Proteome of Lactococcus lactis FM03 grown in chemostats at pH 6, 7 and 8

Lactococcus lactis subsp. lactis biovar diacetylactis FM03, a dairy lactic acid bacterium, was grown anaerobically in lactose-limited chemostats at a fixed dilution rate of 0.2 per hour. The medium was a chemically defined one with citrate and tryptone, and the culture pH was held at 6, 7 or 8. Cells were harvested at steady state and their whole-cell proteins were compared. Because the dilution rate sets the growth rate in a chemostat, differences between pH values are not simply due to faster or slower growth.

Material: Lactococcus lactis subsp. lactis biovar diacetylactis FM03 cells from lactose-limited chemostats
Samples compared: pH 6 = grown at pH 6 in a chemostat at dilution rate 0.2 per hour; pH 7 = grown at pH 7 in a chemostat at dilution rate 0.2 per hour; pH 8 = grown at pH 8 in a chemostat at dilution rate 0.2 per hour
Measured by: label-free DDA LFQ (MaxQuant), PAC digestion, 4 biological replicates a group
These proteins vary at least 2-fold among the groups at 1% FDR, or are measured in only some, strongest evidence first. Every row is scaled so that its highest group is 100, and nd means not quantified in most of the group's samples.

WP_010905613.1 (2,3-butanediol dehydrogenase): pH 6 = 100, pH 7 = 23, pH 8 = 2; WP_010906194.1 (nitroreductase family protein): pH 6 = 3, pH 7 = 5, pH 8 = 100; WP_003132255.1 (flavin reductase family protein): pH 6 = 3, pH 7 = 3, pH 8 = 100; WP_010905093.1 (ring-cleaving dioxygenase): pH 6 = 2, pH 7 = 3, pH 8 = 100; WP_010905431.1 (peptide ABC transporter substrate-binding protein): pH 6 = 100, pH 7 = 52, pH 8 = 7; WP_010905590.1 (copper-translocating P-type ATPase): pH 6 = 7, pH 7 = 11, pH 8 = 100; dhaL (PTS-dependent dihydroxyacetone kinase, ADP-binding subunit DhaL): pH 6 = 100, pH 7 = 69, pH 8 = 4; WP_003130326.1 (alcohol dehydrogenase AdhP): pH 6 = 98, pH 7 = 100, pH 8 = 8; opuAA (Glycine betaine transport ATP-binding protein OpuAA): pH 6 = 10, pH 7 = 21, pH 8 = 100; WP_003129491.1 (Ohr family peroxiredoxin): pH 6 = 100, pH 7 = 35, pH 8 = 11; WP_003131411.1 ((S)-acetoin forming diacetyl reductase): pH 6 = 100, pH 7 = 52, pH 8 = 12; WP_003131189.1 (aldo/keto reductase): pH 6 = 100, pH 7 = 38, pH 8 = 12; WP_004255024.1 (amino acid ABC transporter substrate-binding protein): pH 6 = 17, pH 7 = 94, pH 8 = 100; WP_010905528.1 (zinc-binding alcohol dehydrogenase family protein): pH 6 = 100, pH 7 = 59, pH 8 = 13; WP_010905884.1 (VOC family protein): pH 6 = 100, pH 7 = 65, pH 8 = 10; citD (Citrate lyase acyl carrier protein): pH 6 = 100, pH 7 = 17, pH 8 = 10; WP_003130445.1 (ABC transporter permease/substrate binding protein): pH 6 = 16, pH 7 = 37, pH 8 = 100; WP_010905812.1 (citrate (pro-3S)-lyase subunit beta): pH 6 = 100, pH 7 = 29, pH 8 = 13; WP_031296425.1 (citrate lyase holo-[acyl-carrier protein] synthase): pH 6 = 100, pH 7 = 28, pH 8 = 13; WP_003131479.1 (Asp23/Gls24 family envelope stress response protein): pH 6 = 100, pH 7 = 61, pH 8 = 16; WP_010905813.1 (citrate lyase subunit alpha): pH 6 = 100, pH 7 = 31, pH 8 = 17; WP_010906003.1 (ABC transporter substrate-binding protein): pH 6 = 56, pH 7 = 100, pH 8 = 19; WP_010905432.1 (cysteine synthase A): pH 6 = 21, pH 7 = 100, pH 8 = 88; WP_010906232.1 (tRNA dihydrouridine synthase DusB): pH 6 = 24, pH 7 = 32, pH 8 = 100.
galT (Galactose-1-phosphate uridylyltransferase): pH 6 = 100, pH 7 = 46, pH 8 = 23; WP_010905973.1 (BMP family protein): pH 6 = 100, pH 7 = 62, pH 8 = 19; WP_004254708.1 (galactose-1-epimerase): pH 6 = 100, pH 7 = 65, pH 8 = 26; yhjA (UPF0337 protein YhjA): pH 6 = 67, pH 7 = 100, pH 8 = 13; WP_003129579.1 (formate C-acetyltransferase): pH 6 = 100, pH 7 = 79, pH 8 = 25; pyrC (Dihydroorotase): pH 6 = 19, pH 7 = 26, pH 8 = 100; WP_003131651.1 (peroxiredoxin): pH 6 = 100, pH 7 = 44, pH 8 = 27; trhO (tRNA uridine(34) hydroxylase): pH 6 = 56, pH 7 = 26, pH 8 = 100; mnmA (tRNA-specific 2-thiouridylase MnmA): pH 6 = 21, pH 7 = 21, pH 8 = 100; WP_003129442.1 (thioredoxin): pH 6 = 100, pH 7 = 34, pH 8 = 21; WP_003132521.1 (cysteine synthase A): pH 6 = 21, pH 7 = 100, pH 8 = 87; WP_010905516.1 (glucose-1-phosphate adenylyltransferase subunit GlgD): pH 6 = 100, pH 7 = 72, pH 8 = 27; WP_010906263.1 (hypothetical protein): pH 6 = 100, pH 7 = 59, pH 8 = 20; WP_010906169.1 (hypothetical protein): pH 6 = 100, pH 7 = 72, pH 8 = 25; WP_004255031.1 (amino acid ABC transporter ATP-binding protein): pH 6 = 27, pH 7 = 68, pH 8 = 100; WP_050573493.1 (2-hydroxyacyl-CoA dehydratase): pH 6 = 12, pH 7 = 13, pH 8 = 100; WP_010906252.1 (D-2-hydroxyacid dehydrogenase): pH 6 = 100, pH 7 = 40, pH 8 = 23; WP_012897405.1 (4-alpha-glucanotransferase): pH 6 = 100, pH 7 = 67, pH 8 = 24; WP_003132457.1 (aspartate kinase): pH 6 = 18, pH 7 = 24, pH 8 = 100; WP_003131027.1 (Asp23/Gls24 family envelope stress response protein): pH 6 = 100, pH 7 = 84, pH 8 = 26; WP_003132066.1 (hypothetical protein): pH 6 = 100, pH 7 = 57, pH 8 = 26; WP_003131459.1 (DUF4097 domain-containing protein): pH 6 = 29, pH 7 = 38, pH 8 = 100; WP_003129622.1 (Xaa-Pro peptidase family protein): pH 6 = 100, pH 7 = 43, pH 8 = 26; WP_004254704.1 (glycoside-pentoside-hexuronide (GPH):cation symporter): pH 6 = 100, pH 7 = 88, pH 8 = 20.
pepO (endopeptidase PepO): pH 6 = 26, pH 7 = 36, pH 8 = 100; oppD (murein tripeptide/oligopeptide ABC transporter ATP-binding protein OppD): pH 6 = 18, pH 7 = 18, pH 8 = 100; WP_003132546.1 (NAD(P)-dependent oxidoreductase): pH 6 = 100, pH 7 = 69, pH 8 = 22; WP_004255008.1 (zinc ribbon domain-containing protein): pH 6 = 94, pH 7 = 100, pH 8 = 21; ptcB (PTS system cellobiose-specific EIIB component): pH 6 = 100, pH 7 = 78, pH 8 = 31; WP_086383719.1 (hypothetical protein): pH 6 = 94, pH 7 = 100, pH 8 = 37; atpC (ATP synthase epsilon chain): pH 6 = 100, pH 7 = 54, pH 8 = 30; WP_010906257.1 (hypothetical protein): pH 6 = 79, pH 7 = 100, pH 8 = 27; WP_010905026.1 (redox-regulated ATPase YchF): pH 6 = 36, pH 7 = 60, pH 8 = 100; WP_003131676.1 (MetQ/NlpA family ABC transporter substrate-binding protein): pH 6 = 29, pH 7 = 100, pH 8 = 82; WP_010905425.1 (methylated-DNA--[protein]-cysteine S-methyltransferase): pH 6 = 34, pH 7 = 100, pH 8 = 25; WP_010905180.1 (nitroreductase family protein): pH 6 = 100, pH 7 = 62, pH 8 = 30; WP_003132796.1 (diacylglycerol kinase family lipid kinase): pH 6 = 100, pH 7 = 69, pH 8 = 32; ackA2 (Acetate kinase 2): pH 6 = 28, pH 7 = 100, pH 8 = 62; WP_010905761.1 (SDR family oxidoreductase): pH 6 = 100, pH 7 = 46, pH 8 = 35; WP_010906159.1 (universal stress protein): pH 6 = 100, pH 7 = 65, pH 8 = 37; deoB (Phosphopentomutase): pH 6 = 100, pH 7 = 70, pH 8 = 38; dltA (D-alanine--D-alanyl carrier protein ligase): pH 6 = 26, pH 7 = 30, pH 8 = 100; WP_003131693.1 (peroxiredoxin): pH 6 = 100, pH 7 = 71, pH 8 = 35; WP_003131474.1 (VOC family protein): pH 6 = 100, pH 7 = 99, pH 8 = 29; WP_003129509.1 (phosphoglycerate dehydrogenase): pH 6 = 35, pH 7 = 59, pH 8 = 100; WP_003132555.1 (LTA synthase family protein): pH 6 = 35, pH 7 = 53, pH 8 = 100; WP_010906195.1 (pyridoxal phosphate-dependent aminotransferase): pH 6 = 32, pH 7 = 100, pH 8 = 66; pepX (Xaa-Pro dipeptidyl-peptidase): pH 6 = 37, pH 7 = 50, pH 8 = 100.
WP_010906287.1 (amino acid ABC transporter substrate-binding protein): pH 6 = 34, pH 7 = 100, pH 8 = 40; WP_003131526.1 (tRNA (adenosine(37)-N6)-threonylcarbamoyltransferase complex ATPase subunit type 1 TsaE): pH 6 = 100, pH 7 = 42, pH 8 = 30; WP_003132587.1 (hypothetical protein): pH 6 = 100, pH 7 = 81, pH 8 = 28; WP_010906332.1 (hypothetical protein): pH 6 = 100, pH 7 = 52, pH 8 = 36; prfA (Peptide chain release factor 1): pH 6 = 31, pH 7 = 56, pH 8 = 100; pyrE (Orotate phosphoribosyltransferase): pH 6 = 35, pH 7 = 39, pH 8 = 100; WP_004255019.1 (formate--tetrahydrofolate ligase): pH 6 = 100, pH 7 = 60, pH 8 = 35; ylcA (UPF0291 protein YlaC): pH 6 = 87, pH 7 = 100, pH 8 = 30; pyrB (Aspartate carbamoyltransferase catalytic subunit): pH 6 = 43, pH 7 = 31, pH 8 = 100; WP_003130182.1 (branched-chain amino acid aminotransferase): pH 6 = 34, pH 7 = 47, pH 8 = 100; WP_003129660.1 (vitamin B12 independent methionine synthase): pH 6 = 31, pH 7 = 100, pH 8 = 62; WP_010905075.1 (2-oxo acid dehydrogenase subunit E2): pH 6 = 100, pH 7 = 62, pH 8 = 32; WP_010906390.1 (NAD(P)-dependent oxidoreductase): pH 6 = 70, pH 7 = 100, pH 8 = 39; WP_010905404.1 (hypothetical protein): pH 6 = 100, pH 7 = 73, pH 8 = 36; pyrDA (Dihydroorotate dehydrogenase A (fumarate)): pH 6 = 32, pH 7 = 74, pH 8 = 100; ackA1 (Acetate kinase 1): pH 6 = 100, pH 7 = 65, pH 8 = 41; WP_010905743.1 (hypothetical protein): pH 6 = 100, pH 7 = 52, pH 8 = 42; leuS (Leucine--tRNA ligase): pH 6 = 37, pH 7 = 47, pH 8 = 100; WP_003129955.1 (30S ribosomal protein S17): pH 6 = 35, pH 7 = 64, pH 8 = 100; hom (Homoserine dehydrogenase): pH 6 = 32, pH 7 = 31, pH 8 = 100; azoR2 (FMN-dependent NADH:quinone oxidoreductase 2): pH 6 = 33, pH 7 = 43, pH 8 = 100; NZ_MF150536.1_prot_WP_003131736.1_23 (aldose 1-epimerase family protein): pH 6 = 42, pH 7 = 63, pH 8 = 100; WP_003131560.1 (superoxide dismutase): pH 6 = 100, pH 7 = 57, pH 8 = 24; WP_004254746.1 (S4 domain-containing protein YaaA): pH 6 = 100, pH 7 = 67, pH 8 = 31.
WP_010905792.1 (ABC transporter substrate-binding protein): pH 6 = 37, pH 7 = 100, pH 8 = 73; WP_003131663.1 (helix-turn-helix transcriptional regulator): pH 6 = 35, pH 7 = 32, pH 8 = 100; WP_003132767.1 (amino acid ABC transporter substrate-binding protein/permease): pH 6 = 45, pH 7 = 83, pH 8 = 100; WP_003132766.1 (amino acid ABC transporter ATP-binding protein): pH 6 = 39, pH 7 = 66, pH 8 = 100; WP_003129735.1 (cold-shock protein): pH 6 = 100, pH 7 = 87, pH 8 = 36; WP_003129655.1 (ABC transporter ATP-binding protein/permease): pH 6 = 35, pH 7 = 42, pH 8 = 100; WP_010906312.1 (metal ABC transporter substrate-binding protein): pH 6 = 98, pH 7 = 100, pH 8 = 43; adk (Adenylate kinase): pH 6 = 100, pH 7 = 79, pH 8 = 41; metN (Methionine import ATP-binding protein MetN): pH 6 = 45, pH 7 = 87, pH 8 = 100; WP_010905479.1 (type I restriction endonuclease subunit R): pH 6 = 100, pH 7 = 86, pH 8 = 42; WP_010905119.1 (bifunctional (p)ppGpp synthetase/guanosine-3,5-bis(diphosphate) 3-pyrophosphohydrolase): pH 6 = 42, pH 7 = 53, pH 8 = 100; WP_003132532.1 (arsenate reductase family protein): pH 6 = 100, pH 7 = 74, pH 8 = 28; rnz (Ribonuclease Z): pH 6 = 100, pH 7 = 80, pH 8 = 26; carA (Carbamoyl phosphate synthase small chain): pH 6 = 39, pH 7 = 40, pH 8 = 100; acyP (Acylphosphatase): pH 6 = 62, pH 7 = 100, pH 8 = 32; WP_003130394.1 (3-deoxy-7-phosphoheptulonate synthase): pH 6 = 42, pH 7 = 71, pH 8 = 100; WP_010906128.1 (F0F1 ATP synthase subunit B): pH 6 = 100, pH 7 = 81, pH 8 = 42; WP_031297004.1 (decarboxylating 6-phosphogluconate dehydrogenase): pH 6 = 95, pH 7 = 100, pH 8 = 40; WP_003129534.1 (NADP-dependent phosphogluconate dehydrogenase): pH 6 = 100, pH 7 = 67, pH 8 = 45; WP_010905280.1 (MetQ/NlpA family ABC transporter substrate-binding protein): pH 6 = 49, pH 7 = 100, pH 8 = 97; potA (Spermidine/putrescine import ATP-binding protein PotA): pH 6 = 38, pH 7 = 65, pH 8 = 100; lacG (6-phospho-beta-galactosidase): pH 6 = 37, pH 7 = 58, pH 8 = 100; WP_010906108.1 (O-methyltransferase): pH 6 = 65, pH 7 = 100, pH 8 = 36; ptcA (PTS system cellobiose-specific EIIA component): pH 6 = 100, pH 7 = 68, pH 8 = 40.
WP_003130402.1 (Cof-type HAD-IIB family hydrolase): pH 6 = 46, pH 7 = 69, pH 8 = 100; WP_017865032.1 (methionine adenosyltransferase): pH 6 = 100, pH 7 = 55, pH 8 = 45; WP_010905481.1 (restriction endonuclease subunit S): pH 6 = 100, pH 7 = 90, pH 8 = 38; WP_086383599.1 (LCP family protein): pH 6 = 100, pH 7 = 94, pH 8 = 32; WP_010906362.1 (B3/4 domain-containing protein): pH 6 = 37, pH 7 = 69, pH 8 = 100; rplL (Large ribosomal subunit protein bL12): pH 6 = 40, pH 7 = 64, pH 8 = 100; glgC (Glucose-1-phosphate adenylyltransferase): pH 6 = 100, pH 7 = 90, pH 8 = 40; thrB (Homoserine kinase): pH 6 = 41, pH 7 = 46, pH 8 = 100; secA (Protein translocase subunit SecA): pH 6 = 44, pH 7 = 54, pH 8 = 100; WP_010905808.1 (NADP-dependent malic enzyme): pH 6 = 100, pH 7 = 35, pH 8 = 40; WP_021214413.1 (class I SAM-dependent RNA methyltransferase): pH 6 = 38, pH 7 = 47, pH 8 = 100; WP_010905644.1 (ribonuclease R): pH 6 = 50, pH 7 = 28, pH 8 = 100; WP_003131686.1 (multidrug efflux ABC transporter LmrCD subunit D): pH 6 = 37, pH 7 = 61, pH 8 = 100; ftsH (ATP-dependent zinc metalloprotease FtsH): pH 6 = 49, pH 7 = 68, pH 8 = 100; WP_010906086.1 (6-phospho-beta-glucosidase): pH 6 = 100, pH 7 = 92, pH 8 = 49; trmFO (Methylenetetrahydrofolate--tRNA-(uracil-5-)-methyltransferase TrmFO): pH 6 = 100, pH 7 = 52, pH 8 = 44; hprK (HPr kinase/phosphorylase): pH 6 = 48, pH 7 = 59, pH 8 = 100; htrA (Serine protease Do-like HtrA): pH 6 = 45, pH 7 = 39, pH 8 = 100; WP_003132469.1 (transcriptional regulator NrdR): pH 6 = 100, pH 7 = 72, pH 8 = 35; ywcC (Uncharacterized protein YwcC): pH 6 = 100, pH 7 = 79, pH 8 = 50; WP_003130967.1 (class 1b ribonucleoside-diphosphate reductase subunit alpha): pH 6 = 45, pH 7 = 45, pH 8 = 100; WP_010905295.1 (peptide ABC transporter substrate-binding protein): pH 6 = 47, pH 7 = 100, pH 8 = 75; WP_004255026.1 (amino acid ABC transporter permease): pH 6 = 47, pH 7 = 77, pH 8 = 100; carB (Carbamoyl phosphate synthase large chain): pH 6 = 48, pH 7 = 46, pH 8 = 100.
WP_010905200.1 (ABC transporter ATP-binding protein): pH 6 = 48, pH 7 = 66, pH 8 = 100; yeiF (UPF0340 protein LL0489): pH 6 = 42, pH 7 = 73, pH 8 = 100; WP_086383560.1 (type I glutamate--ammonia ligase): pH 6 = 47, pH 7 = 100, pH 8 = 87; WP_004254608.1 (UMP kinase): pH 6 = 47, pH 7 = 59, pH 8 = 100; efp (Elongation factor P): pH 6 = 49, pH 7 = 60, pH 8 = 100; addA (ATP-dependent helicase/nuclease subunit A): pH 6 = 100, pH 7 = 87, pH 8 = 48; NZ_MF150536.1_prot_WP_011669099.1_26 (lactose-specific PTS transporter subunit EIIC): pH 6 = 50, pH 7 = 78, pH 8 = 100; WP_003132002.1 (hypothetical protein): pH 6 = 88, pH 7 = 100, pH 8 = 47; WP_021214593.1 (Gfo/Idh/MocA family oxidoreductase): pH 6 = 100, pH 7 = 67, pH 8 = 43; WP_021214503.1 ([citrate (pro-3S)-lyase] ligase): pH 6 = 100, pH 7 = 62, pH 8 = 43; WP_010906281.1 (hypothetical protein): pH 6 = 100, pH 7 = 87, pH 8 = 41; WP_003129515.1 (flavodoxin): pH 6 = 94, pH 7 = 100, pH 8 = 40; WP_003130183.1 (sugar O-acetyltransferase): pH 6 = 100, pH 7 = 79, pH 8 = 47; WP_003132604.1 (NAD(P)/FAD-dependent oxidoreductase): pH 6 = 100, pH 7 = 50, pH 8 = 41; fusA (Elongation factor G): pH 6 = 49, pH 7 = 63, pH 8 = 100; galK (Galactokinase): pH 6 = 100, pH 7 = 91, pH 8 = 41; WP_003132501.1 (acyl carrier protein): pH 6 = 100, pH 7 = 77, pH 8 = 41; WP_010906347.1 (PDZ domain-containing protein): pH 6 = 100, pH 7 = 68, pH 8 = 44; WP_010906400.1 (CHAP domain-containing protein): pH 6 = 48, pH 7 = 100, pH 8 = 65; rpoZ (DNA-directed RNA polymerase subunit omega): pH 6 = 72, pH 7 = 100, pH 8 = 40; WP_086383709.1 (LysM peptidoglycan-binding domain-containing protein): pH 6 = 100, pH 7 = 83, pH 8 = 43; WP_003132292.1 (phosphocarrier protein HPr): pH 6 = 76, pH 7 = 100, pH 8 = 45; coaD (Phosphopantetheine adenylyltransferase): pH 6 = 100, pH 7 = 63, pH 8 = 45; WP_003129539.1 (DUF3042 family protein): pH 6 = 100, pH 7 = 77, pH 8 = 40.
pepDB (Probable dipeptidase B): pH 6 = 100, pH 7 = 59, pH 8 = 44; WP_031296465.1 (rRNA large subunit pseudouridine synthase E): pH 6 = 100, pH 7 = 90, pH 8 = 49; WP_003129921.1 (50S ribosomal protein L30): pH 6 = 47, pH 7 = 67, pH 8 = 100; WP_010905077.1 (thiamine pyrophosphate-dependent dehydrogenase E1 component subunit alpha): pH 6 = 100, pH 7 = 74, pH 8 = 43; WP_010905206.1 (glycosyltransferase family 2 protein): pH 6 = 43, pH 7 = 48, pH 8 = 100; luxS (S-ribosylhomocysteine lyase): pH 6 = 100, pH 7 = 66, pH 8 = 47; WP_010905296.1 (DEAD/DEAH box helicase): pH 6 = 47, pH 7 = 49, pH 8 = 100; WP_010905035.1 (septum formation initiator family protein): pH 6 = 100, pH 7 = 81, pH 8 = 45; WP_010905178.1 (YutD family protein): pH 6 = 70, pH 7 = 100, pH 8 = 47; WP_086383715.1 (RepB family plasmid replication initiator protein): pH 6 = 48, pH 7 = 79, pH 8 = 100; WP_003130887.1 (phosphate signaling complex protein PhoU): pH 6 = 47, pH 7 = 76, pH 8 = 100; truA (tRNA pseudouridine synthase A): pH 6 = 64, pH 7 = 100, pH 8 = 45; WP_010905078.1 (lipoate--protein ligase): pH 6 = 100, pH 7 = 62, pH 8 = 48; glpO (Alpha-glycerophosphate oxidase): pH 6 = 98, pH 7 = 100, pH 8 = 50; groEL (Chaperonin GroEL): pH 6 = 50, pH 7 = 50, pH 8 = 100; rpmE2 (Large ribosomal subunit protein bL31B): pH 6 = 92, pH 7 = 100, pH 8 = 48; thrS (Threonine--tRNA ligase): pH 6 = 52, pH 7 = 50, pH 8 = 100.

The citrate lyase subunits and its holo-acyl carrier protein synthase are highest at pH 6 and fall steeply by pH 8. So do 2,3-butanediol dehydrogenase and the acetoin-forming diacetyl reductase, enzymes of the citrate-derived diacetyl and acetoin pathway that also consumes protons. The glycine betaine transporter ATPase OpuAA, a copper-translocating P-type ATPase, the oligopeptide transporter subunit OppD, GroEL and the (p)ppGpp synthetase peak at pH 8, which fits an osmotic, chaperone and stringent-response component of the alkaline response.